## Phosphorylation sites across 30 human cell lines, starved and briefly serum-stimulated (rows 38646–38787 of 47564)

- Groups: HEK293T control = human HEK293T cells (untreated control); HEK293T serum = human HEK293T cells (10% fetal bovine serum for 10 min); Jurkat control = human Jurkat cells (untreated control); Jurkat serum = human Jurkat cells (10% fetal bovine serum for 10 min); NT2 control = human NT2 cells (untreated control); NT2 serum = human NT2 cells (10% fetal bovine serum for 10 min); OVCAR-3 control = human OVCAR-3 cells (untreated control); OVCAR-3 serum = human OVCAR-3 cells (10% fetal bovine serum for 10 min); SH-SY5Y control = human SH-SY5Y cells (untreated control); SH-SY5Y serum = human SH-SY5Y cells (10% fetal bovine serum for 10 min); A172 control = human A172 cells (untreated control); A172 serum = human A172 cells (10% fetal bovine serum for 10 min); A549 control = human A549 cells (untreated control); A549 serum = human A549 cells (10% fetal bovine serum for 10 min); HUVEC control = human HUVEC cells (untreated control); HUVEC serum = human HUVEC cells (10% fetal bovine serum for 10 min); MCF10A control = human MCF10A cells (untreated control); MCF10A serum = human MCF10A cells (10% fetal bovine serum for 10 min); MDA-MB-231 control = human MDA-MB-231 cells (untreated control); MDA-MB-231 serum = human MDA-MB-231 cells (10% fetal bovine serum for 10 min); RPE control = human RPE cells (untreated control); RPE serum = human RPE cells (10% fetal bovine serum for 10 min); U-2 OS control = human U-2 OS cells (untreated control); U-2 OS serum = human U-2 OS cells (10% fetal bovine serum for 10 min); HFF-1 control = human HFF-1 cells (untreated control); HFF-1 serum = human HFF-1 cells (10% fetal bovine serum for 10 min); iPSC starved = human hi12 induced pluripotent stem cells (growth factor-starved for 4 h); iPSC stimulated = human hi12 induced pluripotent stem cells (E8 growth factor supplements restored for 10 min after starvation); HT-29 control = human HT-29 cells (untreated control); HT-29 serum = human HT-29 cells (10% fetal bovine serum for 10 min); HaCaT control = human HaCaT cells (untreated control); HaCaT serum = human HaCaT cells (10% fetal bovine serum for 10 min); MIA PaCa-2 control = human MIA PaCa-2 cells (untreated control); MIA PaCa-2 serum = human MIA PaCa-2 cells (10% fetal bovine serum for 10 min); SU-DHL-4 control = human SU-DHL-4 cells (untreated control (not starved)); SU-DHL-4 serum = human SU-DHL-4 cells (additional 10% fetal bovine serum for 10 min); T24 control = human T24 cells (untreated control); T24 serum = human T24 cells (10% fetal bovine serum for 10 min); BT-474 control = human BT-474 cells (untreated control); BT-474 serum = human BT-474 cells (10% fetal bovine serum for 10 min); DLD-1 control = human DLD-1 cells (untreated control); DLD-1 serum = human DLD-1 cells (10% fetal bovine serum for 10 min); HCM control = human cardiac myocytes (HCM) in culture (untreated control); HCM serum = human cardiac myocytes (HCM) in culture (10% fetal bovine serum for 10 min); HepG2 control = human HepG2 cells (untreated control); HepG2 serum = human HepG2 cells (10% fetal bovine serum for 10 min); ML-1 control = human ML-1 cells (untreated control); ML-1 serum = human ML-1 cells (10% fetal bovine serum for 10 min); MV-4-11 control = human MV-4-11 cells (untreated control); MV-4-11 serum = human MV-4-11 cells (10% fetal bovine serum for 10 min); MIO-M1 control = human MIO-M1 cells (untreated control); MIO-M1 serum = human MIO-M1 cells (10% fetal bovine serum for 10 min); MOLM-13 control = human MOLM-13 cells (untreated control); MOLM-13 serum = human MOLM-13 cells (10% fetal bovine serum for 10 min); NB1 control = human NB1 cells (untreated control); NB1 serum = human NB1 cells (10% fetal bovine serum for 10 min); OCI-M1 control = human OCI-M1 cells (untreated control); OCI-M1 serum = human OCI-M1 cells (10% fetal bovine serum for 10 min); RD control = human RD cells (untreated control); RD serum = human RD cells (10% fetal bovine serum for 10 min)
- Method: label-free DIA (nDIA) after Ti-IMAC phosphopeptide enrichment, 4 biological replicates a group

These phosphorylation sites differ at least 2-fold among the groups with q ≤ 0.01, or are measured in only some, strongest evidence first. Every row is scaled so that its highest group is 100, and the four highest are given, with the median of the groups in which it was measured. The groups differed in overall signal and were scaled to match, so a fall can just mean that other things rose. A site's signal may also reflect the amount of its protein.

- MARVELD2 Y23 MARVEL domain-containing protein 2 [Q8N4S9] | BT-474 control (100), BT-474 serum (66), MCF10A serum (55), MCF10A control (8)
- PRDM2 T840 PR domain zinc finger protein 2 [Q13029] | OCI-M1 control (100), OCI-M1 serum (70), DLD-1 serum (62), MV-4-11 control (61), median of 18 (34)
- SEC16A T2231 Protein transport protein Sec16A [O15027] | BT-474 serum (100), BT-474 control (63), A172 control (16), A172 serum (11), median of 6 (11)
- MKI67 S1689 Proliferation marker protein Ki-67 [P46013] | HaCaT serum (100), NB1 serum (63), T24 serum (55), HEK293T serum (38), median of 10 (35)
- SEPSECS S98 O-phosphoseryl-tRNA(Sec) selenium transferase [Q9HD40] | OCI-M1 control (100), OCI-M1 serum (88), MOLM-13 serum (17), MOLM-13 control (10)
- ENKD1 S91 Enkurin domain-containing protein 1 [Q9H0I2] | ML-1 control (100), MIO-M1 control (69), MIO-M1 serum (56), OVCAR-3 control (55), median of 12 (25)
- CEP192 S1749 Centrosomal protein of 192 kDa [Q8TEP8] | OVCAR-3 serum (100), MV-4-11 control (100), MV-4-11 serum (75), OVCAR-3 control (6)
- PTPRN2 S704 Receptor-type tyrosine-protein phosphatase N2 [Q92932] | BT-474 serum (100), NB1 serum (77), NB1 control (58), HepG2 serum (39), median of 10 (22)
- ST7 S386 Suppressor of tumorigenicity 7 protein [Q9NRC1] | ML-1 serum (100), ML-1 control (62), MIO-M1 control (52), MIO-M1 serum (12), median of 6 (12)
- WDFY2 S84 WD repeat and FYVE domain-containing protein 2 [Q96P53] | MOLM-13 serum (100), MOLM-13 control (62), OCI-M1 control (20), OCI-M1 serum (8)
- CNKSR2 S702 Connector enhancer of kinase suppressor of ras 2 [Q8WXI2] | NB1 control (100), NT2 control (94), NT2 serum (84), MIO-M1 serum (42), median of 10 (22)
- PCNT S1520 Pericentrin [O95613] | MDA-MB-231 serum (100), MOLM-13 serum (87), HEK293T control (52), MOLM-13 control (39), median of 16 (27)
- DMXL2 S1137 DmX-like protein 2 [Q8TDJ6] | U-2 OS serum (100), NB1 control (38), NB1 serum (23), U-2 OS control (2)
- ZNF703 S185 Zinc finger protein 703 [Q9H7S9] | HEK293T control (100), T24 control (34), HT-29 control (29), HT-29 serum (25), median of 10 (15)
- GTF3A T30 Transcription factor IIIA [Q92664] | SU-DHL-4 serum (100), SU-DHL-4 control (78), Jurkat serum (49), MOLM-13 serum (43), median of 12 (35)
- XPO5 S1137 Exportin-5 [Q9HAV4] | MOLM-13 serum (100), MOLM-13 control (85), Jurkat control (44), OCI-M1 control (33), median of 8 (30)
- REEP3 S185 Receptor expression-enhancing protein 3 [Q6NUK4] | HFF-1 serum (100), HCM serum (63), HFF-1 control (4), HCM control (3)
- SNRPA1 S226 U2 small nuclear ribonucleoprotein A' [P09661] | ML-1 control (100), SU-DHL-4 serum (84), SU-DHL-4 control (69), Jurkat control (69), median of 10 (36)
- MICALL2 T407 MICAL-like protein 2 [Q8IY33] | MIO-M1 serum (100), MIO-M1 control (53), BT-474 serum (33), HT-29 serum (33), median of 10 (14)
- FASN S716 Fatty acid synthase [P49327] | MOLM-13 serum (100), MOLM-13 control (54), OCI-M1 serum (12), OCI-M1 control (7)
- TUBB Y50 Tubulin beta chain [P07437] | SU-DHL-4 control (100), SU-DHL-4 serum (95), MOLM-13 control (17), MOLM-13 serum (7)
- ROR1 S454 Inactive tyrosine-protein kinase transmembrane receptor ROR1 [Q01973] | MIO-M1 serum (100), HCM control (33), HCM serum (32), ML-1 serum (19), median of 6 (19)
- ZNF655 S256 Zinc finger protein 655 [Q8N720] | SH-SY5Y control (100), SH-SY5Y serum (36), OVCAR-3 control (14), OVCAR-3 serum (4)
- XRCC4 S315 DNA repair protein XRCC4 [Q13426] | HCM serum (100), HCM control (20), MOLM-13 control (19), MOLM-13 serum (18), median of 6 (18)
- GPRC5C S406 G-protein coupled receptor family C group 5 member C [Q9NQ84] | A549 serum (100), A549 control (55), ML-1 serum (51), ML-1 control (38), median of 6 (38)
- BCL6 T429 B-cell lymphoma 6 protein [P41182] | RPE control (100), HCM serum (64), HCM control (21), MOLM-13 serum (13), median of 8 (8)
- CPNE8 Y553 Copine-8 [Q86YQ8] | MDA-MB-231 serum (100), OCI-M1 serum (91), OCI-M1 control (66), MDA-MB-231 control (45), median of 10 (32)
- HMGA2 S14 High mobility group protein HMGI-C [P52926] | RD control (100), RD serum (77), OVCAR-3 serum (9), OVCAR-3 control (5)
- GATAD2A S556 Transcriptional repressor p66-alpha [Q86YP4] | Jurkat serum (100), Jurkat control (40), HEK293T control (9), HEK293T serum (5)
- KAT7 S403 Histone acetyltransferase KAT7 [O95251] | ML-1 control (100), ML-1 serum (90), MCF10A control (44), MCF10A serum (43), median of 12 (18)
- STX16 S61 Syntaxin-16 [O14662] | BT-474 control (100), U-2 OS serum (44), BT-474 serum (32), HCM control (25), median of 8 (16)
- GRAP2 S88 GRB2-related adapter protein 2 [O75791] | Jurkat control (100), Jurkat serum (93), OCI-M1 control (12), OCI-M1 serum (10)
- HNRNPL Y375 Heterogeneous nuclear ribonucleoprotein L [P14866] | SU-DHL-4 serum (100), SU-DHL-4 control (76), iPSC starved (34), MV-4-11 serum (27), median of 8 (24)
- APOOL S256 MICOS complex subunit MIC27 [Q6UXV4] | OCI-M1 serum (100), Jurkat serum (85), OCI-M1 control (64), MV-4-11 serum (51), median of 10 (45)
- TYMS Y135 Thymidylate synthase [P04818] | MOLM-13 serum (100), MOLM-13 control (89), MV-4-11 serum (83), MV-4-11 control (34), median of 8 (27)
- RBM10 S718 RNA-binding protein 10 [P98175] | HaCaT serum (100), T24 serum (46), HaCaT control (28), T24 control (2)
- MAST2 T1356 Microtubule-associated serine/threonine-protein kinase 2 [Q6P0Q8] | T24 control (100), T24 serum (39), HCM control (23), HCM serum (9), median of 6 (9)
- ARHGEF28 S785 Rho guanine nucleotide exchange factor 28 [Q8N1W1] | T24 control (100), T24 serum (45), ML-1 control (6), ML-1 serum (5)
- AAAS S401 Aladin [Q9NRG9] | MOLM-13 serum (100), MOLM-13 control (69), OCI-M1 serum (58), OCI-M1 control (43), median of 6 (43)
- G6PD Y507 Glucose-6-phosphate 1-dehydrogenase [P11413] | A549 control (100), A549 serum (95), MV-4-11 serum (23), MV-4-11 control (21), median of 6 (21)
- CAD S1407 Multifunctional protein CAD [P27708] | SU-DHL-4 control (100), SU-DHL-4 serum (73), OCI-M1 serum (15), OCI-M1 control (7)
- HNRNPA1 Y347 Heterogeneous nuclear ribonucleoprotein A1 [P09651] | MV-4-11 serum (100), MV-4-11 control (91), MOLM-13 control (70), SU-DHL-4 serum (57), median of 8 (48)
- EP400 S37 E1A-binding protein p400 [Q96L91] | NB1 control (100), NB1 serum (3)
- SUV39H2 S384 Histone-lysine N-methyltransferase SUV39H2 [Q9H5I1] | HEK293T control (100), NT2 control (90), MIA PaCa-2 control (77), SH-SY5Y control (60), median of 12 (19)
- STRA6 T620 Receptor for retinol uptake STRA6 [Q9BX79] | ML-1 control (100), NB1 control (76), NB1 serum (7), ML-1 serum (2)
- UBTF S584 Nucleolar transcription factor 1 [P17480] | Jurkat serum (100), Jurkat control (78), HEK293T serum (37), OCI-M1 control (27), median of 8 (26)
- DMWD S419 Dystrophia myotonica WD repeat-containing protein [Q09019] | U-2 OS serum (100), RPE serum (85), MDA-MB-231 serum (36), MDA-MB-231 control (15), median of 8 (13)
- CARMIL2 S993 Capping protein, Arp2/3 and myosin-I linker protein 2 [Q6F5E8] | Jurkat control (100), Jurkat serum (87), iPSC starved (44), NT2 control (41), median of 10 (34)
- SLAIN2 S43 SLAIN motif-containing protein 2 [Q9P270] | OVCAR-3 control (100), OVCAR-3 serum (70), T24 control (46), HaCaT serum (35), median of 12 (25)
- TRIM32 S72 E3 ubiquitin-protein ligase TRIM32 [Q13049] | HUVEC serum (100), SU-DHL-4 control (78), HUVEC control (67), SU-DHL-4 serum (64), median of 12 (23)
- LYST S1503 Lysosomal-trafficking regulator [Q99698] | MOLM-13 serum (100), MOLM-13 control (86), MV-4-11 serum (83), MV-4-11 control (76), median of 6 (76)
- CEP128 S641 Centrosomal protein of 128 kDa [Q6ZU80] | MIO-M1 serum (100), MIO-M1 control (94), HCM serum (66), HCM control (42), median of 6 (42)
- TPD52L1 S122 Tumor protein D53 [Q16890] | ML-1 control (100), ML-1 serum (32), BT-474 control (16), OVCAR-3 control (14), median of 8 (13)
- FBRSL1 S937 Fibrosin-1-like protein [Q9HCM7] | HEK293T control (100), OVCAR-3 control (85), HEK293T serum (4), OVCAR-3 serum (3)
- KIAA0753 S93 Protein moonraker [Q2KHM9] | MV-4-11 control (100), MV-4-11 serum (72), MOLM-13 serum (26), MOLM-13 control (26), median of 8 (19)
- SEC24C S328 Protein transport protein Sec24C [P53992] | MV-4-11 serum (100), MOLM-13 control (83), NB1 control (74), OCI-M1 serum (70), median of 12 (64)
- APLP2 Y750 Amyloid beta precursor like protein 2 [Q06481] | HCM serum (100), HCM control (92), MOLM-13 control (22), MOLM-13 serum (22), median of 6 (22)
- L1TD1 S173 LINE-1 type transposase domain-containing protein 1 [Q5T7N2] | iPSC stimulated (100), iPSC starved (55), NT2 serum (42), NT2 control (4)
- PCYT2 T146 Ethanolamine-phosphate cytidylyltransferase [Q99447] | HepG2 control (100), HepG2 serum (4)
- FKBP1A Y83 Peptidyl-prolyl cis-trans isomerase FKBP1A [P62942] | RPE serum (100), HUVEC serum (26), RPE control (21), HFF-1 control (18), median of 6 (18)
- NUP214 S1219 Nuclear pore complex protein Nup214 [P35658] | OCI-M1 control (100), OCI-M1 serum (5)
- ANKRD17 S2376 Ankyrin repeat domain-containing protein 17 [O75179] | SH-SY5Y serum (100), Jurkat control (63), A549 control (41), A549 serum (15), median of 6 (15)
- MTCL1 S756 Microtubule cross-linking factor 1 [Q9Y4B5] | T24 serum (100), A549 control (82), MIO-M1 serum (81), HUVEC control (76), median of 22 (41)
- PRKAA1 S467 5'-AMP-activated protein kinase catalytic subunit alpha-1 [Q13131] | MIO-M1 serum (100), ML-1 control (85), HUVEC control (78), ML-1 serum (76), median of 24 (42)
- BCAM S596 Basal cell adhesion molecule [P50895] | DLD-1 control (100), MIO-M1 serum (6), MIO-M1 control (5), DLD-1 serum (2)
- DCP2 S201 m7GpppN-mRNA hydrolase [Q8IU60] | RPE serum (100), RPE control (88), Jurkat serum (42), Jurkat control (18), median of 6 (18)
- HSP90AB1 S474 Heat shock protein HSP 90-beta [P08238] | Jurkat serum (100), Jurkat control (94), MV-4-11 serum (59), MV-4-11 control (19), median of 6 (19)
- ERCC6L S712 DNA excision repair protein ERCC-6-like [Q2NKX8] | SU-DHL-4 control (100), SU-DHL-4 serum (70), OVCAR-3 serum (19), OVCAR-3 control (14), median of 6 (14)
- CSNK2A2 S343 Casein kinase II subunit alpha' [P19784] | RD control (100), T24 serum (46), ML-1 control (35), ML-1 serum (30), median of 6 (30)
- EPSTI1 S35 Epithelial-stromal interaction protein 1 [Q96J88] | HT-29 control (100), OCI-M1 control (60), OCI-M1 serum (52), OVCAR-3 control (47), median of 10 (34)
- RRP9 S51 U3 small nucleolar RNA-interacting protein 2 [O43818] | Jurkat control (100), SU-DHL-4 serum (90), Jurkat serum (64), MOLM-13 control (43), median of 10 (37)
- HNRNPA0 S21 Heterogeneous nuclear ribonucleoprotein A0 [Q13151] | iPSC stimulated (100), iPSC starved (98), DLD-1 control (73), HEK293T serum (63), median of 22 (41)
- DDR2 S461 Discoidin domain-containing receptor 2 [Q16832] | MIA PaCa-2 control (100), SH-SY5Y control (81), MIA PaCa-2 serum (81), A172 control (31), median of 14 (20)
- PALLD S1335 Palladin [Q8WX93] | HCM serum (100), MIO-M1 control (3), HCM control (3), MIO-M1 serum (2)
- BACH2 S350 Transcription regulator protein BACH2 [Q9BYV9] | SU-DHL-4 control (100), SU-DHL-4 serum (79), HEK293T control (26), HEK293T serum (7)
- YWHAQ S88 14-3-3 protein theta [P27348] | ML-1 serum (100), ML-1 control (57), MIA PaCa-2 serum (11), MIA PaCa-2 control (2)
- ZNF687 Y1114 Zinc finger protein 687 [Q8N1G0] | DLD-1 serum (100), ML-1 serum (49), MV-4-11 control (31), MV-4-11 serum (30), median of 16 (8)
- ZBTB26 S145 Zinc finger and BTB domain-containing protein 26 [Q9HCK0] | HaCaT control (100), SU-DHL-4 control (65), SH-SY5Y control (56), SU-DHL-4 serum (51), median of 10 (41)
- SLC30A1 T449 Proton-coupled zinc antiporter SLC30A1 [Q9Y6M5] | ML-1 control (100), HCM control (45), ML-1 serum (34), RD control (15), median of 6 (15)
- POGZ S314 Pogo transposable element with ZNF domain [Q7Z3K3] | SH-SY5Y serum (100), NB1 serum (59), U-2 OS serum (57), MV-4-11 control (52), median of 18 (15)
- BUD13 S375 BUD13 homolog [Q9BRD0] | SU-DHL-4 serum (100), SU-DHL-4 control (80), OCI-M1 control (16), OCI-M1 serum (13), median of 6 (13)
- NIN S1931 Ninein [Q8N4C6] | MV-4-11 control (100), HUVEC serum (80), RPE serum (72), HEK293T serum (68), median of 12 (35)
- CAPRIN2 T657 Caprin-2 [Q6IMN6] | RD serum (100), RD control (3)
- FTSJ3 S448 pre-rRNA 2'-O-ribose RNA methyltransferase FTSJ3 [Q8IY81] | MOLM-13 serum (100), OCI-M1 control (66), iPSC stimulated (55), MOLM-13 control (43), median of 14 (19)
- ATP10D S521 Phospholipid-transporting ATPase VD [Q9P241] | MIO-M1 serum (100), MIO-M1 control (2)
- ICE2 S457 Little elongation complex subunit 2 [Q659A1] | RD control (100), RD serum (92), MCF10A serum (81), MCF10A control (66), median of 22 (43)
- NHSL3 T533 NHS-like protein 3 [Q9P206] | OVCAR-3 control (100), NT2 control (44), BT-474 serum (35), NT2 serum (31), median of 14 (21)
- SLC7A2 S24 Cationic amino acid transporter 2 [P52569] | HepG2 serum (100), HepG2 control (84), MOLM-13 control (29), MOLM-13 serum (28), median of 6 (28)
- SFT2D2 S9 Vesicle transport protein SFT2B [O95562] | Jurkat control (100), OVCAR-3 control (64), HaCaT serum (49), SU-DHL-4 serum (43), median of 10 (35)
- MAST4 T2253 Microtubule-associated serine/threonine-protein kinase 4 [O15021] | HaCaT serum (100), HaCaT control (81), OCI-M1 serum (34), OCI-M1 control (26), median of 8 (13)
- BARD1 S342 BRCA1-associated RING domain protein 1 [Q99728] | DLD-1 serum (100), MIO-M1 serum (53), DLD-1 control (9), MIO-M1 control (3)
- RIN1 T714 Ras and Rab interactor 1 [Q13671] | U-2 OS control (100), MIA PaCa-2 serum (97), U-2 OS serum (93), MDA-MB-231 control (83), median of 8 (67)
- USP47 S832 Ubiquitin carboxyl-terminal hydrolase 47 [Q96K76] | HUVEC control (100), HUVEC serum (93), DLD-1 control (76), Jurkat control (75), median of 60 (51)
- LRIG3 Y1053 Leucine-rich repeats and immunoglobulin-like domains protein 3 [Q6UXM1] | iPSC stimulated (100), iPSC starved (89), OVCAR-3 serum (87), ML-1 serum (34), median of 10 (27)
- TMPO S454 Lamina-associated polypeptide 2, isoform alpha [P42166] | MOLM-13 control (100), MIO-M1 control (83), BT-474 serum (76), MIO-M1 serum (71), median of 8 (37)
- PHF8 S120 Histone lysine demethylase PHF8 [Q9UPP1] | SU-DHL-4 control (100), SU-DHL-4 serum (93), MIA PaCa-2 control (30), MIA PaCa-2 serum (3)
- RBM26 S131 RNA-binding protein 26 [Q5T8P6] | NT2 control (100), HEK293T control (95), NT2 serum (58), OVCAR-3 control (25), median of 8 (22)
- ROCK1 S1336 Rho-associated protein kinase 1 [Q13464] | T24 control (100), MIA PaCa-2 serum (72), MIA PaCa-2 control (41), HaCaT serum (37), median of 10 (16)
- ZNF408 S223 Zinc finger protein 408 [Q9H9D4] | Jurkat serum (100), Jurkat control (4)
- TUBB4B S234 Tubulin beta-4B chain [P68371] | SU-DHL-4 serum (100), SU-DHL-4 control (81), MOLM-13 control (61), MV-4-11 serum (39), median of 6 (39)
- LRP12 S528 Low-density lipoprotein receptor-related protein 12 [Q9Y561] | ML-1 control (100), ML-1 serum (90), MIO-M1 serum (22), MIO-M1 control (21), median of 6 (21)
- USP53 S25 Ubiquitin carboxyl-terminal hydrolase 53 [Q70EK8] | HT-29 serum (100), iPSC starved (29), iPSC stimulated (26), HT-29 control (13), median of 6 (13)
- TRUB1 S324 Pseudouridylate synthase TRUB1 [Q8WWH5] | MOLM-13 control (100), HEK293T serum (69), MOLM-13 serum (62), HEK293T control (45), median of 8 (41)
- OTUD4 S548 OTU domain-containing protein 4 [Q01804] | HFF-1 control (100), HFF-1 serum (4)
- EIF3D S478 Eukaryotic translation initiation factor 3 subunit D [O15371] | MOLM-13 serum (100), MV-4-11 serum (94), MOLM-13 control (81), MV-4-11 control (71), median of 10 (56)
- METTL14 S351 N(6)-adenosine-methyltransferase non-catalytic subunit METTL14 [Q9HCE5] | Jurkat serum (100), Jurkat control (3)
- PDLIM2 S178 PDZ and LIM domain protein 2 [Q96JY6] | OVCAR-3 control (100), OVCAR-3 serum (78), ML-1 control (54), U-2 OS serum (53), median of 8 (49)
- ARL6IP6 S71 ADP-ribosylation factor-like protein 6-interacting protein 6 [Q8N6S5] | MDA-MB-231 serum (100), MDA-MB-231 control (3)
- EPS8 T699 Epidermal growth factor receptor kinase substrate 8 [Q12929] | A549 control (100), U-2 OS control (49), A549 serum (48), DLD-1 control (39), median of 8 (37)
- HYOU1 S742 Hypoxia up-regulated protein 1 [Q9Y4L1] | HepG2 control (100), HepG2 serum (100), OCI-M1 serum (72), OCI-M1 control (70), median of 8 (30)
- DHX29 T1361 ATP-dependent RNA helicase DHX29 [Q7Z478] | HaCaT serum (100), T24 serum (30), T24 control (25), MDA-MB-231 serum (15), median of 6 (15)
- ADIPOR1 T68 Adiponectin receptor protein 1 [Q96A54] | BT-474 serum (100), BT-474 control (88), HEK293T control (9), HEK293T serum (8)
- PLEKHA6 T1020 Pleckstrin homology domain-containing family A member 6 [Q9Y2H5] | RD control (100), RD serum (25), iPSC stimulated (4), iPSC starved (2)
- GJB3 S263 Gap junction beta-3 protein [O75712] | MCF10A control (100), MCF10A serum (61), DLD-1 control (32), HaCaT control (25), median of 8 (19)
- LINGO1 S602 Leucine-rich repeat and immunoglobulin-like domain-containing nogo receptor-interacting protein 1 [Q96FE5] | NT2 control (100), NT2 serum (49), MIO-M1 serum (40), OVCAR-3 control (32), median of 12 (25)
- ATP6V1H T478 V-type proton ATPase subunit H [Q9UI12] | HUVEC serum (100), HEK293T control (59), HT-29 control (19), HT-29 serum (18), median of 10 (11)
- FXR1 S485 RNA-binding protein FXR1 [P51114] | U-2 OS serum (100), U-2 OS control (91), MDA-MB-231 serum (27), iPSC stimulated (23), median of 6 (23)
- MESD S103 LRP chaperone MESD [Q14696] | RD control (100), SH-SY5Y control (97), A549 control (81), A549 serum (41), median of 6 (41)
- NPR2 S526 Atrial natriuretic peptide receptor 2 [P20594] | HCM serum (100), MIO-M1 serum (21), HCM control (14), MIO-M1 control (6)
- CENPN T220 Centromere protein N [Q96H22] | MV-4-11 serum (100), SU-DHL-4 serum (99), SU-DHL-4 control (92), MV-4-11 control (89), median of 8 (52)
- ESRP2 Y587 Epithelial splicing regulatory protein 2 [Q9H6T0] | DLD-1 control (100), DLD-1 serum (81), BT-474 serum (74), HT-29 serum (70), median of 10 (56)
- ANKLE2 S806 Ankyrin repeat and LEM domain-containing protein 2 [Q86XL3] | DLD-1 control (100), A549 serum (53), OVCAR-3 serum (31), A549 control (14), median of 6 (14)
- ASH2L S623 Set1/Ash2 histone methyltransferase complex subunit ASH2 [Q9UBL3] | SU-DHL-4 serum (100), OCI-M1 serum (76), OCI-M1 control (72), SU-DHL-4 control (71), median of 58 (28)
- TNS1 T1103 Tensin-1 [Q9HBL0] | HCM serum (100), HCM control (96), MDA-MB-231 serum (57), HFF-1 serum (52), median of 10 (29)
- TTBK1 T325 Tau-tubulin kinase 1 [Q5TCY1] | NB1 serum (100), NB1 control (87), SH-SY5Y serum (20), SH-SY5Y control (12)
- LUZP1 S877 Leucine zipper protein 1 [Q86V48] | NT2 serum (100), NT2 control (3)
- TMEM131L S1277 Transmembrane protein 131-like [A2VDJ0] | iPSC stimulated (100), HCM serum (70), RD serum (62), iPSC starved (52), median of 8 (38)
- SPAG9 S268 C-Jun-amino-terminal kinase-interacting protein 4 [O60271] | MIA PaCa-2 control (100), MIA PaCa-2 serum (46), HEK293T control (38), T24 serum (31), median of 14 (11)
- LRIF1 S430 Ligand-dependent nuclear receptor-interacting factor 1 [Q5T3J3] | Jurkat control (100), Jurkat serum (64), OCI-M1 serum (20), OCI-M1 control (19), median of 8 (14)
- RAPGEF6 S1364 Rap guanine nucleotide exchange factor 6 [Q8TEU7] | SU-DHL-4 control (100), SU-DHL-4 serum (80), MV-4-11 serum (28), MV-4-11 control (5)
- GAB1 Y285 GRB2-associated-binding protein 1 [Q13480] | BT-474 serum (100), BT-474 control (76), MV-4-11 serum (17), MV-4-11 control (11), median of 8 (8)
- TNRC6A S1224 Trinucleotide repeat-containing gene 6A protein [Q8NDV7] | HaCaT control (100), HaCaT serum (3)
- DOCK4 S1858 Dedicator of cytokinesis protein 4 [Q8N1I0] | OVCAR-3 serum (100), OVCAR-3 control (4)
- SNCA S42 Alpha-synuclein [P37840] | HUVEC serum (100), HUVEC control (78), OCI-M1 control (10), OCI-M1 serum (10)
- RPA2 S238 Replication protein A 32 kDa subunit [P15927] | ML-1 serum (100), NT2 control (98), NT2 serum (95), RD serum (91), median of 16 (49)
- RFFL S226 E3 ubiquitin-protein ligase rififylin [Q8WZ73] | iPSC stimulated (100), NT2 serum (44), iPSC starved (14), NT2 control (2)
- CARMIL1 T1089 F-actin-uncapping protein LRRC16A [Q5VZK9] | SH-SY5Y control (100), Jurkat control (33), Jurkat serum (6), SH-SY5Y serum (3)
- PEAK3 S69 Protein PEAK3 [Q6ZS72] | MV-4-11 control (100), MV-4-11 serum (61), MOLM-13 control (12), MOLM-13 serum (9)
- UTP14C S669 U3 small nucleolar RNA-associated protein 14 homolog C [Q5TAP6] | OVCAR-3 control (100), NT2 control (77), NT2 serum (45), BT-474 control (17), median of 6 (17)
- ZNF517 S102 Zinc finger protein 517 [Q6ZMY9] | BT-474 control (100), MOLM-13 serum (68), MOLM-13 control (54), BT-474 serum (36), median of 8 (29)
- ATRX S596 Transcriptional regulator ATRX [P46100] | HUVEC control (100), HUVEC serum (69), A549 serum (22), Jurkat control (16), median of 6 (16)
- SPTBN1 S1556 Spectrin beta chain, non-erythrocytic 1 [Q01082] | HT-29 serum (100), HT-29 control (2)